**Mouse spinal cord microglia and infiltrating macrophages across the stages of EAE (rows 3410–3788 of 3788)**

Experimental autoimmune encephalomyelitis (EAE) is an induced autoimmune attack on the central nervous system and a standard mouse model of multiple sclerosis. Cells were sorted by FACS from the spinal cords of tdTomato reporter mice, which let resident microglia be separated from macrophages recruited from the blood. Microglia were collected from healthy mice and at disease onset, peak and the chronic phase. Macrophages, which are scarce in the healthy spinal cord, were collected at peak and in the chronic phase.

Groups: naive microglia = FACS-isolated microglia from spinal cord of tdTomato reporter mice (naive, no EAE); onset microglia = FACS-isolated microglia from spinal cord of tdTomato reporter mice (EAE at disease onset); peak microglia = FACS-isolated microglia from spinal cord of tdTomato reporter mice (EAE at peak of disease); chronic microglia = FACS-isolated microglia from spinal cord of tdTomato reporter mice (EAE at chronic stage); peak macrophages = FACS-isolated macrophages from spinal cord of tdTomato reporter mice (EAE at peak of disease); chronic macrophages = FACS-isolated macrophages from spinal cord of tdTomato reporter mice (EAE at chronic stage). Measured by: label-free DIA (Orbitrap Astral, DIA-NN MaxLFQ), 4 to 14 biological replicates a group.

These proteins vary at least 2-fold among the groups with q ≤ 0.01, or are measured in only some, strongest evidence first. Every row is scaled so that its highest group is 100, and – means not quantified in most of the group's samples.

| gene name | naive microglia | onset microglia | peak microglia | chronic microglia | peak macrophages | chronic macrophages |
| --- | --- | --- | --- | --- | --- | --- |
| Dmac2l | 61 | 65 | 91 | 100 | 63 | 49 |
| Pym1 | 44 | 46 | 76 | 59 | 100 | 72 |
| Slc38a2 | 47 | 49 | 56 | 42 | 82 | 100 |
| Abca7 | 60 | 51 | 59 | 48 | 100 | 83 |
| Chmp1b2 | 39 | 43 | 46 | 47 | 100 | 48 |
| Cox7a2 | 56 | 47 | 87 | 100 | 83 | 60 |
| Plpbp | 40 | 46 | 50 | 58 | 100 | 58 |
| Aebp2 | 56 | 65 | 52 | 49 | 100 | 89 |
| Phf20 | 100 | 76 | 52 | 63 | 44 | 54 |
| Atp2b2 | 100 | 71 | 76 | 80 | 42 | 45 |
| Eif2d | 52 | 44 | 62 | 81 | 100 | 74 |
| Herpud2 | 49 | 86 | 64 | 40 | 100 | – |
| Akap7 | 51 | 55 | 41 | 46 | 100 | 59 |
| Acaa2 | 37 | 44 | 41 | 57 | 100 | 45 |
| Wdr75 | 76 | 100 | 92 | 72 | 49 | 58 |
| Tnfrsf21 | 88 | 90 | 97 | 100 | 48 | – |
| Foxn3 | 100 | 62 | 44 | 71 | 39 | – |
| Fdx2 | 55 | 65 | 94 | 100 | 44 | 46 |
| Tulp3 | 63 | – | 70 | 100 | 44 | – |
| Eri3 | 46 | 47 | 55 | 100 | 61 | – |
| Nipa1 | 71 | 100 | 53 | 47 | 30 | 32 |
| Slc30a7 | 55 | 50 | 89 | 87 | 100 | 69 |
| Exd2 | 80 | 50 | 83 | 66 | 100 | 69 |
| Lcp2 | 47 | 49 | 100 | 54 | 61 | 54 |
| Cdv3 | 49 | 53 | 74 | 60 | 100 | 69 |
| Tpm1 | 100 | 84 | 89 | 43 | 65 | 89 |
| Lrrc75a | 100 | 56 | 47 | 53 | 35 | – |
| Pole2 | – | – | 100 | – | 33 | 43 |
| Cbfb | 41 | 43 | 65 | 51 | 100 | 60 |
| Melk | – | – | 100 | – | 39 | – |
| Rpl29 | 36 | 42 | 51 | 51 | 100 | 40 |
| Slamf8 | – | – | 73 | 43 | 100 | – |
| Fabp7 | 61 | 48 | 94 | 100 | 70 | 51 |
| Nmral1 | 49 | 66 | 95 | 100 | 100 | 64 |
| Yy1 | 71 | 100 | 47 | 58 | 63 | 50 |
| Deaf1 | 100 | 88 | – | 47 | – | 58 |
| Anln | 49 | 38 | 100 | 76 | 68 | – |
| Gcc1 | 49 | 48 | 65 | 63 | 100 | 58 |
| Terf2ip | 88 | 100 | 71 | 79 | 68 | 49 |
| St6gal1 | 100 | – | 92 | 83 | 38 | – |
| Ggact | 47 | – | 54 | 100 | – | – |
| Pinx1 | 53 | 67 | 100 | 49 | 97 | 80 |
| Dmd | 43 | 37 | 48 | 40 | 100 | 94 |
| Gpr65 | – | – | 44 | 44 | 76 | 100 |
| Dnajc5 | 56 | 48 | 64 | 100 | 96 | 71 |
| Gng5 | 49 | 53 | 52 | 93 | 100 | 58 |
| Mmp25 | – | – | – | – | 42 | 100 |
| Fbxl19 | 43 | 100 | 45 | 30 | 64 | 79 |
| Kmt2e | 83 | 100 | 42 | 57 | 58 | 56 |
| Polr3e | 76 | 100 | 62 | 64 | 49 | 58 |
| Ddx56 | 72 | 100 | 68 | 58 | 48 | 60 |
| Mobp | 79 | 52 | 42 | 100 | 48 | 44 |
| Mea1 | 53 | – | 84 | 48 | 100 | 91 |
| Cyp4v2 | 48 | 46 | 59 | 100 | 80 | 61 |
| Aff1 | 91 | 84 | 48 | 54 | 100 | 71 |
| Fau | 45 | 56 | 70 | 62 | 100 | 44 |
| Napb | 93 | 74 | 92 | 100 | 49 | – |
| Maf1 | 86 | 100 | 55 | 73 | 47 | 69 |
| Lpar6 | 84 | – | 67 | 44 | 82 | 100 |
| Lrrk2 | – | – | 50 | – | 99 | 100 |
| Mrpl34 | 35 | – | 65 | 79 | 100 | 45 |
| Retreg1 | 62 | 57 | 100 | 49 | 82 | 55 |
| Gmcl1 | 92 | 100 | 86 | 99 | 49 | 56 |
| Tmem115 | 50 | 43 | 89 | 67 | 100 | 72 |
| F10 | 62 | 59 | 45 | – | 100 | 92 |
| Rbx1 | 62 | 53 | 70 | 55 | 100 | 45 |
| Kifc3 | 88 | 100 | 56 | 42 | 49 | 51 |
| Gnl3l | 92 | 100 | 46 | 46 | 66 | 59 |
| Ell | 76 | 100 | 49 | 52 | 75 | 64 |
| Kcnc3 | 71 | 94 | 93 | 100 | 47 | – |
| Epm2a | 64 | 76 | 49 | 100 | 44 | – |
| Mt-Cyb | 54 | 66 | 92 | 100 | 72 | 50 |
| Vezt | 65 | 43 | 100 | 65 | 69 | 63 |
| Orc1 | 46 | 46 | 85 | 57 | 100 | 61 |
| Minpp1 | 47 | 45 | 100 | 73 | 74 | 49 |
| Cnbp | 65 | 42 | 69 | 51 | 100 | 51 |
| Surf6 | 72 | 100 | 65 | 74 | 45 | 60 |
| Myo6 | 100 | 62 | 68 | 92 | 46 | 40 |
| Supt4h1a/Supt4h1b | 82 | 100 | 63 | 84 | 53 | 44 |
| Cd151 | 64 | 100 | 74 | 82 | 39 | – |
| Snap91 | 96 | 100 | 90 | 81 | 37 | 50 |
| Abracl | 48 | 57 | 54 | 82 | 100 | 81 |
| Spata6 | 100 | 63 | – | 40 | 41 | – |
| Ecd | 53 | 48 | 89 | 68 | 100 | 79 |
| Tank | – | – | 48 | 55 | 100 | 86 |
| Trpc4ap | 61 | 49 | 100 | 75 | 99 | 79 |
| Trmt44 | 57 | 42 | 77 | 64 | 100 | 94 |
| Tmem100 | 100 | 94 | 47 | 68 | – | – |
| Vma12 | 64 | 43 | 100 | 92 | 74 | 67 |
| Lrrc57 | 87 | 77 | 92 | 100 | 97 | 50 |
| Lrrc42 | – | – | – | – | 42 | 100 |
| Nabp2 | 78 | 100 | 64 | 86 | 48 | 49 |
| Mtatp6 | 44 | 50 | 100 | 82 | 65 | 47 |
| Zfp36 | – | – | 71 | 39 | 100 | – |
| Ndp | 100 | 78 | – | 37 | – | – |
| Map1b | 100 | 79 | 64 | 92 | 50 | 52 |
| H2ac21 | 67 | 100 | 49 | 77 | 75 | 46 |
| Cmklr1 | 44 | 60 | 67 | 48 | 100 | 74 |
| Ing1 | 85 | 100 | 59 | 71 | 58 | 50 |
| Rai14 | – | 45 | 68 | 60 | 100 | 64 |
| Tsen15 | 58 | 36 | 100 | 87 | 77 | – |
| Rrp15 | 81 | 100 | 68 | 62 | 37 | 57 |
| Tsfm | 47 | 49 | 76 | 80 | 100 | 62 |
| Sema7a | 34 | 73 | 35 | 35 | 100 | 56 |
| Sphk1 | – | – | 31 | – | 100 | – |
| Siglec12 | 100 | 82 | 64 | 59 | 41 | 84 |
| Mrps33 | 40 | 40 | 100 | 59 | 66 | – |
| Fam210b | 75 | 41 | 54 | 100 | 41 | – |
| Galns | 55 | 45 | 90 | 100 | 47 | 54 |
| Calm1/Calm2/Calm3 | 48 | 45 | 100 | 58 | 89 | 71 |
| Maged1 | 79 | 74 | 100 | 93 | 33 | – |
| Gins4 | – | – | 98 | 47 | 100 | – |
| Mospd1 | – | 80 | 69 | 45 | 100 | – |
| Fan1 | 93 | 100 | 67 | 74 | 41 | – |
| Ina | 40 | 38 | 42 | 100 | 72 | 52 |
| Rpl15 | 56 | 62 | 100 | 83 | 98 | 46 |
| Ltap1 | 86 | 100 | 78 | 45 | 45 | 46 |
| Lamtor2 | 57 | 48 | 63 | 100 | 54 | 41 |
| Vamp5 | 92 | 90 | 100 | 97 | 36 | 52 |
| Khnyn | 78 | 78 | 46 | 61 | 100 | 80 |
| Fbxo11 | 100 | 97 | 61 | 60 | 55 | 46 |
| Nfkbia | – | – | 33 | 34 | 100 | – |
| Sf3b4 | 76 | 100 | 50 | 67 | 44 | 42 |
| Slc2a9 | 100 | – | 57 | 71 | 34 | – |
| Entpd6 | 44 | – | 100 | 52 | 44 | 52 |
| Znf335 | 100 | 73 | 46 | 45 | 63 | 66 |
| Mrpl23 | 56 | 46 | 84 | 89 | 100 | 49 |
| Zc3h12a | 41 | – | 49 | 43 | 100 | – |
| Mtfp1 | 89 | 100 | 77 | 94 | 37 | – |
| Rab38 | – | – | – | – | 43 | 100 |
| Erc1 | – | 44 | 62 | 48 | 100 | 68 |
| Serpinb1b | 99 | 82 | 100 | 86 | 33 | – |
| Abhd17c | 93 | 87 | – | 100 | 40 | – |
| Ikbkg | 50 | 48 | 55 | 63 | 100 | 59 |
| Gramd1b | – | – | 50 | 43 | 100 | 55 |
| Hivep3 | 83 | 100 | 49 | 89 | 52 | – |
| Ddx51 | 75 | 100 | 66 | 66 | 44 | 57 |
| St7 | 48 | 47 | 87 | 64 | 100 | 72 |
| Ccdc117 | 100 | 53 | 41 | 53 | 56 | 70 |
| Zranb2 | 100 | 72 | 46 | 66 | 74 | 51 |
| Neurl3 | 53 | – | 52 | 48 | 100 | 96 |
| Snca | 49 | 100 | 43 | 65 | 34 | 37 |
| Pde8a | – | – | 42 | – | 100 | – |
| Glb1l | 89 | – | 47 | 100 | 46 | – |
| Cope | 43 | 46 | 80 | 76 | 100 | 50 |
| Gabarapl1 | 68 | 74 | 45 | 58 | 54 | 100 |
| Npm1 | 93 | 100 | 79 | 65 | 48 | 67 |
| Arfip2 | 50 | 56 | 67 | 73 | 100 | 69 |
| Zcrb1 | 65 | 100 | 67 | 65 | 47 | 54 |
| Ech1 | 78 | 89 | 100 | 89 | 71 | 47 |
| Dusp23 | – | 36 | 46 | 59 | 100 | – |
| Ccdc9 | 88 | 100 | 57 | 49 | 57 | 91 |
| Dalrd3 | 71 | 49 | 100 | 91 | 87 | 85 |
| Fhip2b | 55 | – | 54 | 48 | 100 | 65 |
| Q8BN57 | – | – | 69 | 100 | 44 | – |
| Gpm6b | 91 | 100 | 78 | 87 | 59 | 43 |
| Kctd20 | – | – | 90 | 49 | 100 | – |
| Epsti1 | 44 | 45 | 47 | 56 | 100 | 58 |
| Gstp1 | 54 | 52 | 54 | 64 | 100 | 41 |
| Wdr73 | 52 | 45 | 86 | 90 | 100 | 78 |
| Gng10 | 85 | 100 | 38 | 63 | – | – |
| Fam151b | 100 | 77 | 68 | 88 | 64 | 42 |
| Mrps24 | 39 | 44 | 100 | 74 | 78 | – |
| Kti12 | – | 41 | 62 | 52 | 100 | 53 |
| Unkl | 100 | – | 34 | 43 | 44 | – |
| Mrps31 | 46 | 64 | 100 | 71 | 84 | 55 |
| Stbd1 | 71 | 52 | – | 38 | 55 | 100 |
| Mpp1 | 44 | 46 | 64 | 72 | 100 | 67 |
| Xiap | 36 | – | 48 | 41 | 100 | 54 |
| Crbn | 100 | 73 | 61 | 73 | 48 | 63 |
| Gpx4 | 83 | 67 | 76 | 100 | 93 | 49 |
| Card19 | 53 | 46 | 52 | 83 | 100 | 60 |
| Gria2 | 95 | 89 | 94 | 100 | 38 | – |
| Pask | – | – | 100 | 41 | 71 | 51 |
| Gusb | 54 | 47 | 100 | 62 | 48 | 65 |
| Vtn | – | 100 | 46 | – | 40 | – |
| Slc25a42 | 84 | 100 | 70 | 76 | 38 | 46 |
| Castor2 | 41 | 41 | 51 | 61 | 100 | 68 |
| Tnfsf13b | – | – | 100 | 62 | 35 | – |
| Commd10 | 67 | 59 | 70 | 100 | 60 | 38 |
| Supt20h | 100 | 74 | 88 | 47 | 94 | 91 |
| Srr | 100 | 89 | 51 | 80 | 48 | 55 |
| Rpain | 51 | 94 | 100 | 44 | 86 | – |
| Wfs1 | 50 | 48 | 69 | 54 | 100 | 63 |
| Cdc42ep4 | 47 | 51 | 62 | 51 | 100 | 56 |
| Pdcd2 | 41 | – | 67 | 42 | 100 | 53 |
| Castor1 | 53 | 58 | 72 | 100 | 46 | 66 |
| Mmab | 88 | 90 | 66 | 100 | 45 | – |
| Stk11 | 76 | 49 | 82 | 64 | 88 | 100 |
| Syn2 | 100 | 94 | 61 | 79 | 37 | 51 |
| Dcaf12 | 100 | 84 | 56 | 49 | 58 | 48 |
| Dagla | 70 | 83 | 67 | 100 | 47 | – |
| Gga3 | 53 | 46 | 62 | 67 | 100 | 64 |
| Eng | 100 | 64 | 41 | 59 | 63 | 51 |
| Czib | 78 | 79 | 100 | 78 | 75 | 48 |
| Polm | 100 | 48 | 49 | 95 | 67 | – |
| Gnptg | – | 40 | 100 | 80 | 83 | – |
| Dusp3 | 90 | 80 | 71 | 100 | 78 | 49 |
| Ndufv3 | 100 | 90 | 77 | 69 | 39 | 62 |
| Zcchc10 | 82 | 100 | 46 | 53 | 55 | 66 |
| Nipa2 | – | – | 59 | 41 | 100 | – |
| P01796 | – | – | 54 | 50 | 100 | – |
| Polr2f | 83 | 98 | 100 | 73 | 51 | 49 |
| Tet3 | – | – | 48 | – | 100 | – |
| Psmf1 | 54 | 58 | 81 | 67 | 100 | 43 |
| Ubl4a | 46 | 48 | 85 | 65 | 100 | 67 |
| Selenos | 49 | 67 | 93 | 84 | 100 | 73 |
| Rwdd4 | – | 36 | 68 | 60 | 100 | 54 |
| Dhps | 49 | 46 | 100 | 71 | 80 | 62 |
| Fancg | – | – | 100 | 57 | 41 | – |
| Mlxip | 86 | – | 55 | 49 | 100 | 76 |
| Pcgf6 | 48 | 70 | 100 | 72 | 42 | – |
| Cep164 | 100 | 99 | 58 | 49 | 40 | – |
| Pde4a | 63 | 46 | 73 | 75 | 86 | 100 |
| Lifr | 72 | 100 | 53 | 41 | – | – |
| Capn3 | 68 | 59 | 100 | 40 | – | – |
| Eif5a | 43 | 41 | 57 | 61 | 100 | 56 |
| Snf8 | 54 | 48 | 67 | 69 | 100 | 58 |
| Dvl1 | 60 | 50 | 52 | 54 | 83 | 100 |
| Naif1 | 100 | 90 | 49 | 42 | 60 | – |
| Cttn | – | – | 59 | 47 | 100 | 67 |
| Hint3 | 60 | 50 | 99 | 100 | 97 | 80 |
| Selenok | 54 | 68 | 67 | 49 | 100 | 92 |
| Micall1 | – | – | 47 | 47 | 100 | – |
| Fkbp1b | – | – | 40 | – | 100 | – |
| Paqr4 | 52 | 55 | 100 | 95 | 40 | – |
| Prkab2 | – | – | 39 | – | 100 | – |
| Pcsk1 | 88 | 100 | – | 39 | – | – |
| Mansc1 | 100 | 99 | – | 40 | – | 67 |
| Tspo | 41 | 71 | 77 | 85 | 92 | 100 |
| Cgrrf1 | 100 | 94 | 73 | 66 | 45 | – |
| Mrpl20 | 56 | 48 | 100 | 75 | 74 | 61 |
| Vma21 | 99 | 100 | 48 | 60 | 47 | 78 |
| Uqcc5 | 50 | 41 | 100 | 88 | 78 | 54 |
| Soat2 | – | – | 67 | 100 | 42 | 50 |
| Plxna4 | 100 | 87 | 49 | 55 | – | – |
| Adprh | 50 | 48 | 74 | 70 | 100 | 59 |
| Qsox2 | 52 | 47 | 100 | 68 | 56 | 68 |
| Tgoln1 | 53 | 43 | 73 | 62 | 100 | – |
| Kptn | 46 | – | 72 | 78 | 91 | 100 |
| Syt2 | 100 | 84 | 89 | 90 | 39 | 48 |
| Flnc | – | – | 49 | 46 | 100 | 69 |
| Ilrun | 59 | 41 | 67 | 62 | 100 | 55 |
| Snx11 | 44 | 64 | 84 | 59 | 100 | 77 |
| Chmp6 | 42 | 46 | 78 | 68 | 100 | 56 |
| Btbd17 | 100 | 89 | 45 | 43 | – | – |
| Rbm15b | 98 | 100 | 63 | 51 | 45 | 56 |
| Radx | 100 | 98 | – | 59 | 43 | – |
| Sowahc | 49 | 50 | 73 | 70 | 100 | 64 |
| Myh14 | 50 | 45 | 55 | 56 | 100 | 67 |
| Wrap73 | 100 | 75 | 53 | 58 | 50 | 51 |
| Rab3a | 100 | 90 | 84 | 82 | 43 | 48 |
| Slc26a11 | 59 | 40 | 57 | 63 | 56 | 100 |
| Mob4 | 61 | 39 | 58 | 51 | 100 | 74 |
| Gpbp1l1 | – | 44 | – | 46 | 72 | 100 |
| Fanca | – | – | 100 | 40 | 55 | – |
| Pbx2 | 88 | 100 | 52 | 62 | 62 | 48 |
| Aqp4 | 94 | 87 | 79 | 96 | 100 | 42 |
| Ing3 | 91 | 100 | 49 | 55 | 81 | 65 |
| Yod1 | 100 | 47 | 42 | 45 | 71 | – |
| Chfr | 67 | 52 | 100 | 42 | 83 | – |
| Lrrc20 | – | – | – | 47 | 100 | – |
| Macroh2a2 | 85 | 100 | 42 | 51 | 63 | 42 |
| Polr2l | 56 | 62 | 94 | 73 | 100 | 50 |
| Ubfd1 | 43 | 45 | 51 | 63 | 100 | 53 |
| Sf3b6 | 79 | 100 | 55 | 70 | 58 | 45 |
| Spice1 | 100 | 51 | 40 | 45 | 73 | 56 |
| Nup62 | 68 | 72 | 69 | 100 | 61 | 49 |
| Tsc22d4 | 44 | 50 | 58 | 54 | 100 | 63 |
| Mthfsd | 43 | 56 | 62 | 52 | 100 | 57 |
| Ssna1 | – | – | 42 | 46 | 100 | – |
| Amph | – | – | 94 | 100 | 47 | – |
| Mvb12a | 58 | 47 | 90 | 91 | 100 | 72 |
| Siglec10 | – | – | 47 | – | 63 | 100 |
| Slc25a5 | 100 | 100 | 87 | 85 | 48 | 99 |
| Phf12 | 100 | 90 | 42 | 57 | 73 | 67 |
| Chp1 | 44 | 46 | 59 | 51 | 100 | 60 |
| Rsrp1 | 100 | 84 | 40 | 65 | 53 | 73 |
| Dph6 | 48 | 63 | 100 | 83 | 81 | – |
| Emc6 | 94 | 94 | 100 | 79 | 49 | 69 |
| Mettl4 | 100 | 68 | 69 | 82 | 48 | – |
| Gstt2 | 60 | 62 | 50 | 72 | 100 | 78 |
| Tbc1d10c | – | – | – | – | 49 | 100 |
| Ppp3r1 | 59 | 44 | 90 | 80 | 100 | 58 |
| Tma16 | 45 | 70 | 63 | 61 | 100 | – |
| Nfat5 | 57 | 42 | 49 | 52 | 100 | 64 |
| Mrps14 | 51 | 44 | 100 | 72 | 97 | 48 |
| Uty | – | 100 | 68 | 81 | 41 | – |
| Bicral | 100 | 94 | 49 | 72 | 49 | – |
| Rce1 | 48 | 70 | 83 | 72 | 100 | 87 |
| Dazap1 | 87 | 100 | 69 | 86 | 81 | 47 |
| Hmgn2 | 72 | 100 | 69 | 75 | 76 | 45 |
| Uxt | – | 46 | 89 | 49 | 100 | – |
| Dnm1 | 90 | 100 | 75 | 92 | 50 | 54 |
| Serpinb2 | – | – | – | – | 41 | 100 |
| Glud1 | 99 | 100 | 84 | 73 | 46 | 68 |
| Rai1 | 100 | 88 | 49 | 61 | 54 | 45 |
| Tmem219 | 74 | 75 | 52 | 60 | 42 | 100 |
| Cdyl2 | 46 | 55 | 51 | 52 | 100 | 74 |
| Stxbp1 | 100 | 93 | 63 | 71 | 50 | 56 |
| Gnaz | 79 | 100 | 73 | 82 | 47 | – |
| Zfyve27 | 52 | 48 | 75 | 71 | 100 | 84 |
| Aatk | 49 | 50 | 59 | 61 | 75 | 100 |
| Slc6a6 | 43 | 66 | 100 | 77 | 84 | 80 |
| Slc40a1 | 100 | 99 | – | 50 | – | – |
| Znf672 | 75 | 100 | 79 | 74 | 45 | 64 |
| Nfx1 | 68 | 49 | 91 | 89 | 92 | 100 |
| Gorasp2 | 64 | 49 | 63 | 80 | 100 | 59 |
| Cnot2 | 58 | 58 | 59 | 46 | 100 | 65 |
| Katna1 | – | 48 | 73 | 56 | 100 | 55 |
| Adcy9 | 100 | 81 | 50 | 63 | 58 | – |
| Trnau1ap | 85 | 100 | 53 | 61 | 49 | 51 |
| Prr14 | 100 | 91 | 56 | 48 | 97 | 82 |
| Syt11 | 100 | 57 | 86 | 70 | 49 | – |
| Gna14 | 53 | 63 | 69 | 57 | 50 | 100 |
| Parp16 | 76 | 100 | 81 | 97 | 49 | – |
| Il6ra | 100 | 95 | 66 | 71 | 43 | – |
| Mmgt2 | 92 | 66 | 100 | 67 | 44 | – |
| Znf330 | 75 | – | 100 | 47 | 81 | 88 |
| Rexo1 | 72 | 100 | 53 | 48 | 55 | 51 |
| Ldlr | – | – | 68 | 45 | 100 | 75 |
| Msl1 | 85 | 77 | 51 | 46 | 100 | 57 |
| Znf639 | 100 | 86 | 57 | 62 | 48 | 66 |
| Tle5 | 75 | 100 | 48 | 60 | 93 | 59 |
| Gab1 | 100 | 67 | 47 | 55 | 76 | – |
| Nck1 | 55 | 46 | 61 | 56 | 100 | 52 |
| Psmc6 | 84 | 100 | 79 | 66 | 46 | 74 |
| Smn1 | 61 | 46 | 86 | 62 | 100 | 77 |
| Poc1b | 100 | 77 | 44 | 50 | – | 80 |
| Trim59 | – | – | 100 | 45 | 74 | 87 |
| Fancd2 | – | – | 100 | – | 46 | – |
| Mrps6 | – | 45 | 100 | 91 | 86 | – |
| Gclm | 55 | 46 | 58 | 58 | 100 | 61 |
| Slc25a31 | 92 | 66 | 100 | 50 | – | – |
| Tox4 | 89 | 75 | 67 | 72 | 100 | 49 |
| Sirt3 | 48 | 76 | 50 | 70 | 100 | 85 |
| Tmco4 | 50 | – | 84 | 72 | 85 | 100 |
| Gmeb2 | 55 | 67 | 46 | 65 | 100 | 56 |
| Prdx4 | 53 | 51 | 100 | 71 | 59 | 50 |
| Usp20 | – | – | 92 | 100 | 48 | – |
| Cxcl9 | – | – | 58 | 49 | 100 | – |
| Nudt4 | 45 | 72 | 100 | 92 | 67 | – |
| Znf280d | 100 | 55 | 56 | 49 | 50 | 45 |
| Znf512b | 85 | 100 | 50 | 56 | 47 | 57 |
| Foxk2 | 90 | 100 | 60 | 68 | 70 | 49 |
| Smad4 | 59 | 59 | 49 | 60 | 100 | 79 |
| Myom1 | 100 | – | 49 | 88 | – | – |
| Ubxn2b | – | – | 40 | 65 | 100 | – |
| Serpini1 | – | 100 | – | 46 | – | – |
| B4galt3 | 50 | 49 | 100 | 61 | 66 | 67 |
| Micos10 | – | 61 | 55 | 100 | 49 | – |
| Bdp1 | 91 | 100 | – | 46 | 75 | – |
| Krtcap2 | 68 | 70 | 60 | 100 | 58 | 48 |
| Mrpl53 | 48 | – | 90 | 100 | 89 | – |
| Lias | 53 | 49 | 100 | 73 | 74 | – |
| Aprt | 48 | 55 | 66 | 69 | 100 | 65 |
| Ggt7 | 100 | – | 88 | 60 | 47 | – |
| Ncan | 100 | 90 | 85 | 67 | – | – |
| S100a8 | – | – | 31 | – | 100 | 66 |
| Fhl3 | 100 | 74 | 76 | 59 | 47 | 62 |
| Cbln2 | 100 | 58 | 55 | 68 | – | – |
| Dusp1 | 49 | 63 | 62 | 68 | 93 | 100 |
| Lama5 | 96 | 100 | 48 | 61 | – | – |
| Vma22 | 62 | 47 | 69 | 65 | 100 | 57 |
| Rilpl2 | – | – | 55 | 48 | 100 | – |
| Nudcd2 | 48 | 57 | 80 | 79 | 100 | 57 |
| Tent4a | – | – | 100 | 49 | 82 | – |
| Eif4ebp1 | 49 | 51 | 61 | 54 | 100 | 61 |
| Mgrn1 | – | 49 | 81 | 77 | 100 | – |
| rp9 | 83 | 100 | 49 | 68 | 66 | 79 |
| Ube2b | – | – | 65 | 50 | 100 | – |
| B3galt5 | 77 | 67 | 100 | 60 | – | – |
| Pgam2 | – | – | 79 | 98 | 100 | 66 |
| Fbxw8 | – | – | 100 | 69 | 87 | – |
| Wdr19 | – | – | 89 | 100 | 74 | – |
| Glrx2 | – | – | 74 | 77 | 100 | – |
| Ccr2 | – | – | – | – | 100 | 97 |
| Dpep2 | – | – | – | – | 100 | – |
| Dlgap5 | – | – | 100 | – | – | – |